# Intracellular metabolites (HILIC, positive mode) of human BT-474 breast cancer cells treated with Fasnall, dimethylmalonate and GSK2194069

Human BT-474 breast cancer cells were cultured for 24 h with Fasnall at 1, 5 or 40 uM, alone or with 5 mM dimethylmalonate or 1 uM GSK2194069, and polar metabolites were extracted with cold methanol. GSK2194069 inhibits fatty acid synthase, so malonyl-CoA, its substrate, can accumulate; malonyl-CoA in turn inhibits CPT1, which imports long-chain fatty acids into mitochondria as acylcarnitines. Fasnall was introduced as a fatty acid synthase inhibitor, but this study presents it as a respiratory Complex I inhibitor; dimethylmalonate is a cell-permeable malonate source that blocks succinate dehydrogenase.

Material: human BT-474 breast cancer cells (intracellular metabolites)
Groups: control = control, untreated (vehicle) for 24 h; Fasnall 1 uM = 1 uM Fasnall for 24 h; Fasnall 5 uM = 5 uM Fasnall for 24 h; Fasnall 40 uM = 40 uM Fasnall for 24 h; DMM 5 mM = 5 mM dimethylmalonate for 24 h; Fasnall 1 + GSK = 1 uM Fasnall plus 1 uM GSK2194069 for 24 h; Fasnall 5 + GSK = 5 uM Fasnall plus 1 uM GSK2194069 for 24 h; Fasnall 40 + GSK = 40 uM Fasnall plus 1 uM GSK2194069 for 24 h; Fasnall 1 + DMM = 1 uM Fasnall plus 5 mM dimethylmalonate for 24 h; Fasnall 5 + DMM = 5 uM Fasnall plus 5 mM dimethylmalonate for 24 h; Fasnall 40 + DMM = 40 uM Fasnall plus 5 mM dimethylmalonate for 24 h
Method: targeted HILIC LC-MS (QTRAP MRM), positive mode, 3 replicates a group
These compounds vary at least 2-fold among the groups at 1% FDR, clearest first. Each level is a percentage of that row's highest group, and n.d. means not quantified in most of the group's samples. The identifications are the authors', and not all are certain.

Metabolite,control,Fasnall 1 uM,Fasnall 5 uM,Fasnall 40 uM,DMM 5 mM,Fasnall 1 + GSK,Fasnall 5 + GSK,Fasnall 40 + GSK,Fasnall 1 + DMM,Fasnall 5 + DMM,Fasnall 40 + DMM
Malonyl-CoA,11,7,3,<1,8,100,9,<1,9,6,<1
Dimethylmalonic acid,<1,<1,<1,<1,14,<1,<1,<1,25,51,100
Hypoxanthine,<1,3,7,55,2,5,3,83,8,30,100
CAR 16:0,46,55,42,97,50,2,21,100,16,34,81
CAR 18:1,22,22,23,85,17,2,19,100,7,19,54
CAR 14:0,87,100,87,79,95,2,21,56,37,43,60
CAR 4:0,93,88,55,16,100,4,16,8,50,24,9
CAR 16:1,45,45,39,100,44,3,21,86,13,29,72
CAR 18:0,27,29,24,89,27,3,24,100,12,25,58
CAR 17:0,31,29,32,100,29,3,19,88,9,28,97
CAR 12:0,90,74,93,97,100,4,26,45,32,35,43
CAR 3:0,100,85,25,9,60,94,37,9,27,14,4
Guanine,6,7,19,73,8,3,3,83,9,27,100
4-Aminobenzoic acid,2,4,8,45,5,8,5,69,8,27,100
ATP,97,100,73,21,81,92,66,14,51,39,6
CAR 5:0,100,66,5,7,65,39,7,5,17,6,8
CAR 20:1,33,23,24,100,24,8,20,90,14,26,47
Glutathione,100,88,53,23,72,79,52,18,47,39,9
CAR 17:1,33,30,30,100,33,6,23,100,13,28,71
Lysine,12,21,38,100,19,20,37,86,34,83,84
Histidine,5,10,45,77,22,24,67,92,47,100,59
N-Acetylmethionine,42,100,71,21,39,100,70,18,49,30,9
Cytidine,15,18,20,50,13,25,16,100,15,19,76
CAR 15:0,54,56,54,100,70,6,27,83,20,47,90
CAR 14:1,100,69,66,68,73,7,27,40,20,26,42
Choline,13,15,37,100,18,18,40,93,34,60,86
CAR 6:0,73,76,100,26,83,11,53,16,34,31,22
CAR 12:1,89,63,54,53,100,10,26,38,25,26,32
CAR 10:0,87,68,83,55,100,11,38,27,31,38,29
Acetylcholine,5,42,52,23,16,31,36,20,93,100,25
NAD+,100,96,73,48,90,88,65,44,86,71,24
NADH,29,100,68,40,42,81,69,39,30,45,14
Isoleucine,33,25,54,98,32,25,54,87,50,100,72
Valine,23,27,58,91,38,26,58,78,60,100,58
Kynurenic acid,27,43,89,81,31,44,80,71,62,100,65
CAR 8:0,55,55,100,24,58,20,52,21,30,33,20
Myristoyl-CoA,70,100,68,33,85,17,19,36,53,55,15
Leucine,33,29,60,94,37,27,60,85,58,100,74
Tryptophan,27,26,57,93,40,28,53,77,57,100,55
Threonine,29,32,49,87,43,32,55,75,56,100,63
CAR 1:0,26,24,55,89,38,27,55,73,58,100,55
Citrulline,30,38,65,100,46,39,68,85,67,96,69
Adenine,19,19,43,78,27,17,29,100,29,62,67
Tyrosine,29,28,56,98,37,30,51,78,58,100,59
Cyanocobalamin,50,30,24,71,31,35,50,96,50,53,100
GABA,43,100,69,34,51,93,65,31,74,74,37
Glutamine,37,38,69,97,55,47,72,89,73,100,74
Ethanolamine,21,23,19,45,24,19,19,64,20,23,100
AMP,27,28,34,71,42,35,25,100,40,51,69
Serine,42,32,57,76,56,32,51,68,56,100,50
Pantothenic acid,100,87,75,56,77,83,80,46,82,61,33
Methionine,39,37,64,95,51,39,63,86,65,100,68
Proline,40,70,83,96,50,70,83,92,62,100,77
Ornithine,35,41,61,99,51,48,57,99,57,91,100
Guanosine,66,79,85,35,64,100,70,38,45,29,32
Carnitine,49,57,63,37,30,91,100,51,36,26,50
beta-Alanine,39,100,90,52,82,90,87,51,97,73,48
Formyl-CoA,78,100,74,58,55,65,73,70,98,97,29
Acetyl-CoA,64,52,71,55,41,62,61,50,70,100,40
Octanoyl-CoA,38,60,100,21,43,21,49,44,37,71,14
CAR 13:0,100,81,71,51,88,42,49,36,36,35,37
CAR 22:1,46,34,35,98,43,23,34,100,30,55,53
Adenosylcobalamin,100,94,99,69,89,74,65,68,26,24,30
CAR 11:0,100,84,91,63,77,47,60,39,37,48,33
Asparagine,67,47,63,92,86,41,57,78,73,100,60
ADP,97,99,92,69,95,100,80,74,86,86,43
Thymidine,39,88,71,95,53,95,68,87,98,89,100
Inosine,100,74,66,52,71,88,58,53,42,38,63
Biotin,90,86,100,72,74,95,98,65,96,94,49
Urea,100,87,48,54,81,89,62,67,59,49,78
Dimethylglycine,67,59,46,68,73,58,44,73,70,78,100
Glycine,69,90,89,92,100,68,86,83,99,98,50

Malonyl-CoA is highest with 1 uM Fasnall plus GSK2194069, and nearly all acylcarnitines are sharply lower in that group, consistent with malonyl-CoA blocking CPT1. That effect weakens at higher Fasnall doses: at 40 uM Fasnall, with or without GSK2194069, acylcarnitines of 15 to 20 carbons, hypoxanthine and guanine are among the highest values. The signal annotated as dimethylmalonic acid is detected only in cells given dimethylmalonate and likely reflects the drug itself, which has the same formula.